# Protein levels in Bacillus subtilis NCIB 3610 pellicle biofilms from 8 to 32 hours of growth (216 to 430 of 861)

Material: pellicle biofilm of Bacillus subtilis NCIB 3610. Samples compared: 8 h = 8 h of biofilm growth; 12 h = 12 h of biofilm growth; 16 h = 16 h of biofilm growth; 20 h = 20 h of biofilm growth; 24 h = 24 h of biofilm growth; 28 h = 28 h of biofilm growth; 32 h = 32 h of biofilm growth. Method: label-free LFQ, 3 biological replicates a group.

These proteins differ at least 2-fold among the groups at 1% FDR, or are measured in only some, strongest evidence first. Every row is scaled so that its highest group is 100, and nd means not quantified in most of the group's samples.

| gene | description | 8 h | 12 h | 16 h | 20 h | 24 h | 28 h | 32 h |
| --- | --- | --- | --- | --- | --- | --- | --- | --- |
| dat | D-alanine aminotransferase | 29 | 44 | 74 | 82 | 87 | 97 | 100 |
| yknX | Putative efflux system component YknX | 25 | 43 | 65 | 79 | 82 | 100 | 92 |
| ykuT | Uncharacterized MscS family protein YkuT | 100 | 29 | 20 | 22 | 10 | 24 | 21 |
| yxiE | Universal stress protein YxiE | 34 | 10 | 27 | 52 | 72 | 72 | 100 |
| lytC | N-acetylmuramoyl-L-alanine amidase LytC | 100 | 30 | 20 | 6 | 10 | 6 | 10 |
| yvlB | Uncharacterized protein YvlB | 28 | 31 | 65 | 79 | 92 | 89 | 100 |
| yqiT | Leucine dehydrogenase | 31 | 27 | 27 | 49 | 66 | 80 | 100 |
| yfmT | Benzaldehyde dehydrogenase YfmT | 100 | 38 | 39 | 28 | 27 | 15 | 18 |
| yfhF | Epimerase family protein YfhF | 100 | 20 | 18 | 15 | 16 | 14 | 11 |
| yjzH | Uncharacterized protein YjzH | 9 | 21 | 39 | 42 | 62 | 64 | 100 |
| panE | 2-dehydropantoate 2-reductase | 100 | 46 | 68 | 49 | 36 | 8 | 26 |
| flgG | Flagellar basal-body rod protein FlgG | 100 | 26 | 21 | 14 | 14 | 11 | 14 |
| glgC | Glucose-1-phosphate adenylyltransferase | 11 | 100 | 76 | 8 | 7 | 34 | nd |
| yisT | Uncharacterized protein YisT | 19 | 26 | 55 | 67 | 66 | 88 | 100 |
| cspC | Cold shock protein CspC | 64 | 11 | 19 | 69 | 100 | 69 | 62 |
| mcpB | Methyl-accepting chemotaxis protein McpB | 100 | 27 | 30 | 21 | 21 | 16 | 15 |
| ykuU | Putative peroxiredoxin YkuU | 22 | 33 | 66 | 72 | 67 | 86 | 100 |
| bacC | Dihydroanticapsin 7-dehydrogenase | 22 | 100 | 76 | 61 | 68 | 51 | 57 |
| yvrE | Putative sugar lactone lactonase YvrE | 100 | 9 | 11 | 13 | 13 | 11 | 20 |
| xpt | Xanthine phosphoribosyltransferase | 68 | 100 | 94 | 67 | 44 | 27 | 18 |
| besA | Ferri-bacillibactin esterase BesA | 19 | 100 | 98 | 95 | 90 | 63 | 82 |
| flhF | Flagellar biosynthesis protein FlhF | 100 | 42 | 26 | 16 | 9 | 6 | 11 |
| ykfC | Gamma-D-glutamyl-L-lysine dipeptidyl-peptidase | 18 | 22 | 46 | 54 | 54 | 61 | 100 |
| speA | Arginine decarboxylase | 100 | 69 | 45 | 33 | 33 | 30 | 24 |
| rlmN | Probable dual-specificity RNA methyltransferase RlmN | 100 | 52 | 25 | 15 | 15 | 20 | 20 |
| yclQ | Petrobactin-binding protein YclQ | 31 | 72 | 81 | 100 | 100 | 75 | 78 |
| ydaD | General stress protein 39 | 100 | 5 | 8 | 14 | 18 | 10 | 32 |
| kipR | HTH-type transcriptional regulator KipR | 37 | 100 | 69 | 39 | 29 | 16 | 17 |
| ywjA | Uncharacterized ABC transporter ATP-binding protein YwjA | 25 | 60 | 100 | 96 | 91 | 73 | 67 |
| fliD | Flagellar hook-associated protein 2 | 100 | 55 | 25 | 21 | 7 | 9 | nd |
| yxaF | Uncharacterized HTH-type transcriptional regulator YxaF | 100 | 56 | 42 | 26 | 22 | 24 | 17 |
| hmp | Flavohemoprotein | 19 | 27 | 100 | 61 | 48 | 45 | 45 |
| corA | Magnesium transport protein CorA | 100 | 5 | nd | nd | nd | nd | nd |
| ydjP | AB hydrolase superfamily protein YdjP | 20 | 21 | 42 | 61 | 76 | 62 | 100 |
| dppE | Dipeptide-binding protein DppE | 17 | 23 | 49 | 65 | 83 | 78 | 100 |
| yqaP | Uncharacterized protein YqaP | 34 | 33 | 73 | 93 | 97 | 100 | 99 |
| dps | General stress protein 20U | 100 | 17 | 23 | 18 | 20 | 23 | 28 |
| ybdN | Uncharacterized protein YbdN | nd | nd | 5 | 49 | 100 | 32 | 85 |
| yceD | General stress protein 16U | 35 | 28 | 50 | 79 | 100 | 84 | 94 |
| ybgF | Uncharacterized amino acid permease YbgF | 100 | 76 | 23 | 16 | 15 | 21 | 14 |
| ykuN | Probable flavodoxin 1 | 9 | 82 | 100 | 63 | 59 | 44 | 23 |
| bioF | 8-amino-7-oxononanoate synthase 2 | 29 | 91 | 100 | 89 | 93 | 90 | 88 |
| iolD | 3D-(3,5/4)-trihydroxycyclohexane-1,2-dione hydrolase | 100 | 47 | 25 | 21 | 27 | 26 | 32 |
| bacB | H2HPP isomerase | 21 | 100 | 64 | 56 | 55 | 54 | 57 |
| rsbRD | RsbT co-antagonist protein RsbRD | 100 | 16 | 19 | 14 | 17 | 7 | 14 |
| fliL | Flagellar protein FliL | 100 | 24 | 26 | 24 | 27 | 10 | 22 |
| adhA | Probable formaldehyde dehydrogenase AdhA | 57 | 100 | 42 | 19 | 14 | 21 | 15 |
| yyaQ | Uncharacterized protein YyaQ | 33 | 17 | 55 | 80 | 88 | 96 | 100 |
| mdtR | HTH-type transcriptional repressor MdtR | 27 | 53 | 100 | 89 | 62 | 23 | 29 |
| yqcK | Probable trivalent organoarsenical cleaving enzyme | 92 | 100 | 39 | 27 | 5 | 21 | 27 |
| ohrB | Organic hydroperoxide resistance protein OhrB | 100 | 10 | 10 | 15 | 15 | 14 | 26 |
| zosA | Zinc-transporting ATPase | 47 | 19 | 32 | 77 | 79 | 100 | 83 |
| efeU | Iron permease EfeU | 50 | 93 | 100 | 78 | 57 | 29 | 16 |
| yrvJ | Putative N-acetylmuramoyl-L-alanine amidase YrvJ | 68 | 100 | 83 | 48 | 36 | 59 | 17 |
| yceE | Uncharacterized protein YceE | 34 | 24 | 58 | 83 | 97 | 95 | 100 |
| fosB | Metallothiol transferase FosB | 23 | 16 | 17 | 47 | 40 | 100 | 77 |
| yqgV | UPF0045 protein YqgV | 40 | 19 | 47 | 75 | 88 | 100 | 88 |
| ureC | Urease subunit alpha | 10 | 98 | 100 | 67 | 63 | 25 | 45 |
| pxpB | 5-oxoprolinase subunit B | 32 | 100 | 84 | 50 | 39 | 16 | 21 |
| yqgI | Probable ABC transporter permease protein YqgI | 6 | nd | 5 | 7 | 10 | 29 | 100 |
| yrbD | Putative sodium/proton-dependent alanine carrier protein YrbD | 8 | 100 | 29 | 7 | 14 | 66 | nd |
| ykfB | L-Ala-D/L-Glu epimerase | 20 | 29 | 51 | 64 | 74 | 94 | 100 |
| rsmA | Ribosomal RNA small subunit methyltransferase A | 100 | 82 | 39 | 31 | 25 | 39 | 27 |
| yxaB | General stress protein 30 | 100 | 7 | 7 | 8 | 12 | 6 | 10 |
| rnc | Ribonuclease 3 | 100 | 73 | 46 | 36 | 34 | 36 | 31 |
| yhxD | Uncharacterized oxidoreductase YhxD | 100 | 9 | 17 | 19 | 19 | 10 | 23 |
| hit | Protein hit | 100 | 95 | 59 | 32 | 25 | 27 | 28 |
| ribR | RNA-binding riboflavin kinase RibR | 100 | 67 | 36 | 33 | 16 | 12 | 6 |
| yurQ | Uncharacterized protein YurQ | 100 | 61 | 51 | 35 | 36 | 29 | 33 |
| aldY | Putative aldehyde dehydrogenase AldY | 100 | 8 | 6 | 10 | 15 | 12 | 25 |
| yqiS | Probable phosphate butyryltransferase | 42 | 36 | 30 | 53 | 71 | 87 | 100 |
| fadA | 3-ketoacyl-CoA thiolase | 11 | 18 | 23 | 36 | 43 | 49 | 100 |
| yhfE | Putative aminopeptidase YhfE | 37 | 48 | 74 | 82 | 88 | 94 | 100 |
| pyrD | Dihydroorotate dehydrogenase B (NAD(+)), catalytic subunit | 100 | 96 | 43 | 31 | 25 | 19 | 19 |
| yvbI | Uncharacterized protein YvbI | 100 | 44 | 24 | 14 | 16 | 17 | 11 |
| ahpF | NADH dehydrogenase | 23 | 32 | 36 | 69 | 79 | 100 | 88 |
| yfmQ | Uncharacterized protein YfmQ | 27 | 13 | 11 | 19 | 23 | 96 | 100 |
| cotE | Spore coat protein E | nd | 15 | 80 | 83 | 70 | 66 | 100 |
| ureB | Urease subunit beta | 10 | 100 | 97 | 71 | 64 | 26 | 55 |
| opuBC | Choline-binding protein | 6 | 27 | 30 | 22 | 19 | 28 | 100 |
| yvcD | TPR repeat-containing protein YvcD | 100 | 50 | nd | 6 | nd | nd | nd |
| yutI | Putative nitrogen fixation protein YutI | 26 | 12 | 22 | 57 | 100 | 52 | 57 |
| csbB | Putative glycosyltransferase CsbB | 100 | 49 | 38 | 14 | 16 | nd | 11 |
| skfE | SkfA peptide export ATP-binding protein SkfE | 16 | 38 | 45 | 55 | 65 | 100 | 94 |
| cheC | CheY-P phosphatase CheC | 100 | 35 | 23 | 22 | 16 | 11 | 16 |
| tcyL | L-cystine transport system permease protein TcyL | 100 | 66 | 40 | 27 | 24 | 13 | 18 |
| rlmCD | 23S rRNA (uracil-C(5))-methyltransferase RlmCD | 100 | 67 | 15 | 9 | 11 | 10 | 14 |
| nagZ | Beta-hexosaminidase | 10 | nd | nd | 43 | 88 | 82 | 100 |
| yopS | SPbeta prophage-derived uncharacterized HTH-type transcriptional regulator YopS | 26 | 22 | 32 | 50 | 85 | 100 | 100 |
| flhO | Flagellar hook-basal body complex protein FlhO | 100 | 42 | 29 | 25 | 22 | 14 | 20 |
| yukJ | Uncharacterized protein YukJ | 23 | 14 | 48 | 81 | 97 | 93 | 100 |
| ylaI | Uncharacterized protein YlaI | 100 | 33 | 9 | 33 | 45 | 38 | 57 |
| yjcQ | Uncharacterized protein YjcQ | 100 | 14 | 16 | 48 | 69 | 56 | 54 |
| darB | Cyclic di-AMP receptor B | 33 | 53 | 75 | 95 | 96 | 86 | 100 |
| iolG | Inositol 2-dehydrogenase/D-chiro-inositol 3-dehydrogenase | 100 | 50 | 15 | 16 | 12 | 32 | 19 |
| htpG | Chaperone protein HtpG | 34 | 61 | 90 | 100 | 93 | 85 | 83 |
| isp | Major intracellular serine protease | 8 | 24 | 61 | 56 | 70 | 59 | 100 |
| katA | Vegetative catalase | 20 | 25 | 26 | 61 | 74 | 100 | 65 |
| ctaD | Cytochrome c oxidase subunit 1 | 17 | 26 | 26 | 31 | 35 | 100 | 85 |
| yxeN | Probable amino-acid permease protein YxeN | 100 | 62 | 40 | 26 | 29 | 21 | 20 |
| parC | DNA topoisomerase 4 subunit A | 100 | 92 | 59 | 45 | 43 | 38 | 32 |
| mmgF | 2-methylisocitrate lyase | 12 | 14 | 42 | 71 | 81 | 93 | 100 |
| yscB | Uncharacterized protein YscB | 100 | 21 | 21 | 10 | 21 | nd | nd |
| yfhM | AB hydrolase superfamily protein YfhM | 44 | 15 | 29 | 55 | 69 | 77 | 100 |
| ptsH | Phosphocarrier protein HPr | 75 | 23 | 23 | 65 | 100 | 73 | 75 |
| tasA | Major biofilm matrix component | 15 | 73 | 72 | 65 | 59 | 100 | 64 |
| yfkM | General stress protein 18 | 100 | 10 | 10 | 16 | 19 | 17 | 36 |
| phoH | PhoH-like protein | 100 | 77 | 47 | 44 | 40 | 40 | 35 |
| fabD | Malonyl CoA-acyl carrier protein transacylase | 100 | 84 | 46 | 39 | 36 | 38 | 34 |
| coaX | Type III pantothenate kinase | 100 | 99 | 40 | 28 | 22 | 24 | 24 |
| ynzC | UPF0291 protein YnzC | 100 | nd | 8 | 20 | 39 | 28 | 22 |
| yneT | Uncharacterized protein YneT | 36 | 20 | 35 | 65 | 84 | 98 | 100 |
| penP | Beta-lactamase | 100 | 74 | 29 | 18 | 21 | 28 | 8 |
| yurJ | Uncharacterized ABC transporter ATP-binding protein YurJ | 8 | 13 | 24 | 47 | 81 | 61 | 100 |
| yfkO | Putative NAD(P)H nitroreductase YfkO | 28 | 92 | 100 | 77 | 59 | 38 | 23 |
| yccF | Uncharacterized protein YccF | 100 | 74 | 32 | 19 | 13 | 19 | 15 |
| sat | Sulfate adenylyltransferase | 100 | 76 | 40 | 32 | 21 | 29 | 33 |
| pxpC | 5-oxoprolinase subunit C | 37 | 100 | 89 | 61 | 54 | 20 | 22 |
| ykvS | Uncharacterized protein YkvS | 73 | 19 | 29 | 48 | 74 | 100 | 83 |
| flhA | Flagellar biosynthesis protein FlhA | 100 | 49 | 35 | 28 | 25 | 22 | 28 |
| ccdB | Protein CcdB | 100 | 9 | 50 | 55 | 61 | 63 | 59 |
| albC | Putative ABC transporter ATP-binding protein AlbC | 42 | 23 | 23 | 30 | 45 | 100 | 93 |
| hfq | RNA-binding protein Hfq | 19 | 32 | 34 | 59 | 100 | 86 | 93 |
| pepT | Peptidase T | 39 | 60 | 84 | 93 | 98 | 100 | 98 |
| yknY | Uncharacterized ABC transporter ATP-binding protein YknY | 26 | 49 | 64 | 78 | 98 | 100 | 93 |
| ydaP | Putative thiamine pyrophosphate-containing protein YdaP | 100 | 11 | 18 | 23 | 24 | 17 | 33 |
| yktA | UPF0223 protein YktA | 45 | 22 | 23 | 63 | 67 | 85 | 100 |
| cheW | Chemotaxis protein CheW | 100 | 50 | 35 | 22 | 28 | 16 | 19 |
| argF | Ornithine carbamoyltransferase | 100 | 60 | 44 | 40 | 38 | 43 | 38 |
| yknW | Membrane protein YknW | 30 | 38 | 67 | 74 | 100 | 89 | 98 |
| yceG | Uncharacterized protein YceG | 42 | 46 | 74 | 96 | 98 | 92 | 100 |
| glvA | Maltose-6'-phosphate glucosidase | 33 | 26 | 42 | 61 | 96 | 65 | 100 |
| ctaF | Cytochrome c oxidase subunit 4B | 17 | 32 | 28 | 37 | 52 | 100 | 54 |
| ykfA | Probable murein peptide carboxypeptidase | 22 | 27 | 52 | 47 | 69 | 100 | 98 |
| fliP | Flagellar biosynthetic protein FliP | 100 | 35 | nd | nd | 21 | nd | 10 |
| flgC | Flagellar basal-body rod protein FlgC | 100 | 18 | 12 | 10 | 8 | nd | nd |
| tdk | Thymidine kinase | 100 | 97 | 58 | 12 | 13 | 12 | 21 |
| azr | FMN-dependent NADPH-azoreductase | 34 | 41 | 65 | 87 | 100 | 86 | 96 |
| ycgA | Uncharacterized protein YcgA | 100 | 56 | 39 | 17 | nd | 17 | 31 |
| aimA | Glutamate/serine transporter AimA | 100 | 56 | 34 | 26 | 34 | 18 | 27 |
| bacD | Alanine--anticapsin ligase | 19 | 100 | 30 | 18 | 14 | 18 | 15 |
| guaA | GMP synthase [glutamine-hydrolyzing] | 93 | 100 | 64 | 54 | 43 | 47 | 39 |
| lutB | Lactate utilization protein B | 100 | 21 | 18 | 20 | 23 | 20 | 33 |
| azoR1 | FMN-dependent NADH:quinone oxidoreductase 1 | 73 | 100 | 80 | 61 | 43 | 38 | 32 |
| swrB | Swarming motility protein SwrB | 100 | 42 | 26 | 23 | 26 | 23 | nd |
| hemZ | Oxygen-independent coproporphyrinogen-III oxidase-like protein HemZ | 100 | 93 | 54 | 44 | 37 | 36 | 30 |
| gabP | Gamma-aminobutyric acid permease | 52 | 100 | 76 | 40 | 37 | 47 | 20 |
| hemA | Glutamyl-tRNA reductase | 24 | 38 | 58 | 100 | 93 | 58 | 52 |
| ywqB | Uncharacterized protein YwqB | 100 | 93 | 52 | 32 | 14 | 56 | 45 |
| bglH | Aryl-phospho-beta-D-glucosidase BglH | 32 | 30 | 45 | 57 | 63 | 67 | 100 |
| argB | Acetylglutamate kinase | 100 | 58 | 34 | 33 | 32 | 36 | 29 |
| ywdH | Putative aldehyde dehydrogenase YwdH | 100 | 64 | 54 | 39 | 38 | 52 | 27 |
| ywrF | Uncharacterized protein YwrF | 39 | 55 | 88 | 100 | 96 | 98 | 98 |
| iolI | Inosose isomerase | 100 | 50 | 28 | 21 | 19 | 24 | 17 |
| tcyN | L-cystine import ATP-binding protein TcyN | 100 | 86 | 45 | 51 | 32 | 35 | 12 |
| ilvE | Branched-chain-amino-acid transaminase 1 | 37 | 100 | 24 | 17 | 15 | 21 | 26 |
| tcyA | L-cystine-binding protein TcyA | 100 | 97 | 71 | 50 | 48 | 37 | 37 |
| yvbW | Uncharacterized amino acid permease YvbW | 85 | 100 | 61 | 40 | 23 | 39 | nd |
| ytqA | Uncharacterized protein YtqA | 100 | 74 | 51 | 35 | 27 | 28 | 35 |
| kdgA | 2-dehydro-3-deoxy-phosphogluconate aldolase | 26 | 39 | 56 | 73 | 78 | 75 | 100 |
| yfmS | Putative sensory transducer protein YfmS | 100 | 31 | 40 | 33 | 27 | 20 | 21 |
| prpE | Bis(5'-nucleosyl)-tetraphosphatase PrpE [asymmetrical] | 31 | 46 | 66 | 75 | 100 | 96 | 94 |
| ytpB | Tetraprenyl-beta-curcumene synthase | 100 | 64 | 36 | 15 | 11 | 50 | 40 |
| pepA | Probable cytosol aminopeptidase | 42 | 70 | 84 | 93 | 95 | 100 | 98 |
| ctaE | Cytochrome c oxidase subunit 3 | 27 | 21 | 22 | 27 | 32 | 100 | 91 |
| yccK | Uncharacterized oxidoreductase YccK | 24 | 31 | 67 | 88 | 100 | 65 | 70 |
| yqeG | Probable phosphatase YqeG | 100 | 75 | 43 | 37 | 32 | 40 | 28 |
| menH | Putative 2-succinyl-6-hydroxy-2,4-cyclohexadiene-1-carboxylate synthase | 17 | 33 | 75 | 100 | 92 | 20 | 67 |
| yrrT | Uncharacterized methyltransferase YrrT | 100 | 73 | 60 | 48 | 27 | 33 | 24 |
| pxpA | 5-oxoprolinase subunit A | 27 | 87 | 100 | 59 | 51 | 17 | 21 |
| yaaN | Uncharacterized protein YaaN | 33 | 31 | 54 | 77 | 88 | 100 | 84 |
| lipA | Lipoyl synthase | 100 | 69 | 24 | 27 | 18 | 24 | 29 |
| queC | 7-cyano-7-deazaguanine synthase | 83 | 100 | 75 | 50 | 43 | 29 | 39 |
| recR | Recombination protein RecR | 100 | 86 | 46 | 15 | 23 | 28 | 41 |
| citA | Citrate synthase 1 | 44 | 100 | 31 | 24 | 15 | 27 | 23 |
| yhaO | Uncharacterized metallophosphoesterase YhaO | 86 | 100 | 43 | 42 | 33 | 45 | 26 |
| gapB | Glyceraldehyde-3-phosphate dehydrogenase 2 | 51 | 14 | 11 | 13 | 17 | 45 | 100 |
| pksH | Bacillaene synthase dehydratase PksH | 25 | 100 | 85 | 70 | 57 | 52 | 37 |
| degS | Signal transduction histidine-protein kinase/phosphatase DegS | 35 | 47 | 83 | 98 | 100 | 79 | 93 |
| thiN | Thiamine pyrophosphokinase | 100 | 85 | 73 | 53 | 52 | 51 | 28 |
| ylxR | Uncharacterized protein YlxR | 87 | 12 | 26 | 58 | 100 | 57 | 48 |
| paiA | Spermidine/spermine N(1)-acetyltransferase | 32 | 47 | 63 | 68 | 72 | 86 | 100 |
| yclE | AB hydrolase superfamily protein YclE | 31 | 42 | 57 | 73 | 77 | 76 | 100 |
| nasE | Assimilatory nitrite reductase [NAD(P)H] small subunit | 57 | 100 | 21 | 17 | 21 | 52 | 64 |
| ydaG | General stress protein 26 | 100 | 11 | 29 | 56 | 51 | 57 | 70 |
| yktD | Putative S-adenosyl-L-methionine-dependent methyltransferase YktD | 34 | 53 | 97 | 100 | 95 | 79 | 80 |
| ribH | 6,7-dimethyl-8-ribityllumazine synthase | 34 | 31 | 37 | 67 | 78 | 100 | 81 |
| licH | Probable 6-phospho-beta-glucosidase | 48 | 18 | 36 | 60 | 83 | 62 | 100 |
| acoC | Dihydrolipoyllysine-residue acetyltransferase component of acetoin cleaving system | 16 | 13 | 11 | 20 | 34 | 42 | 100 |
| iolJ | 6-phospho-5-dehydro-2-deoxy-D-gluconate aldolase | 100 | 41 | 29 | 16 | 17 | 24 | 19 |
| msmX | Oligosaccharides import ATP-binding protein MsmX | 32 | 52 | 55 | 73 | 78 | 89 | 100 |
| cheA | Chemotaxis protein CheA | 100 | 39 | 38 | 31 | 31 | 24 | 26 |
| yknZ | Uncharacterized ABC transporter permease YknZ | 22 | 50 | 55 | 56 | 63 | 78 | 100 |
| topB | DNA topoisomerase 3 | 100 | 84 | 41 | 31 | 27 | 48 | 49 |
| yodF | Uncharacterized symporter YodF | 100 | 61 | 41 | 21 | 23 | 29 | 33 |
| yfjO | Uncharacterized RNA methyltransferase YfjO | 100 | 90 | 40 | 29 | 23 | 42 | 37 |
| mdxE | Maltodextrin-binding protein MdxE | 30 | 20 | 37 | 84 | 100 | 92 | 89 |
| yfkI | Uncharacterized protein YfkI | 100 | 18 | nd | 12 | nd | 50 | 50 |
| degU | Transcriptional regulatory protein DegU | 39 | 66 | 67 | 79 | 81 | 100 | 93 |
| yonS | SPbeta prophage-derived uncharacterized lipoprotein YonS | 100 | 40 | 39 | 39 | 39 | 33 | 31 |
| ald | Alanine dehydrogenase | 33 | 21 | 27 | 71 | 95 | 70 | 100 |
| iolC | 5-dehydro-2-deoxygluconokinase | 100 | 63 | 42 | 32 | 38 | 41 | 48 |
| ypiF | Uncharacterized protein YpiF | 27 | 43 | 75 | 76 | 80 | 100 | 82 |
| yvgK | Uncharacterized protein YvgK | 41 | 50 | 72 | 88 | 100 | 87 | 87 |
| yoaA | Uncharacterized N-acetyltransferase YoaA | 36 | 30 | 53 | 73 | 100 | 84 | 82 |
| cysH | Adenosine 5'-phosphosulfate reductase 1 | 100 | 53 | 30 | 38 | 32 | 34 | 38 |
| yerO | Uncharacterized HTH-type transcriptional regulator YerO | 80 | 100 | 62 | 52 | 43 | 35 | 30 |
| ispH | 4-hydroxy-3-methylbut-2-enyl diphosphate reductase | 100 | 68 | 37 | 30 | 26 | 42 | 39 |
| ytzE | Uncharacterized HTH-type transcriptional regulator YtzE | 12 | nd | nd | 26 | 33 | 93 | 100 |
| maeN | Na(+)-malate symporter | 15 | 100 | 70 | 54 | 85 | 50 | 86 |
| nasF | Uroporphyrinogen-III C-methyltransferase | 32 | 100 | 20 | 15 | 15 | 35 | 36 |
| tcyB | L-cystine transport system permease protein TcyB | 100 | 69 | 47 | 27 | 34 | 33 | 32 |
| dacA | D-alanyl-D-alanine carboxypeptidase DacA | 100 | 88 | 48 | 37 | 39 | 35 | 39 |
| ywdI | Uncharacterized protein YwdI | 100 | 27 | 32 | 29 | 34 | 46 | 34 |
| nrdF | Ribonucleoside-diphosphate reductase subunit beta | 100 | 90 | 52 | 44 | 43 | 34 | 34 |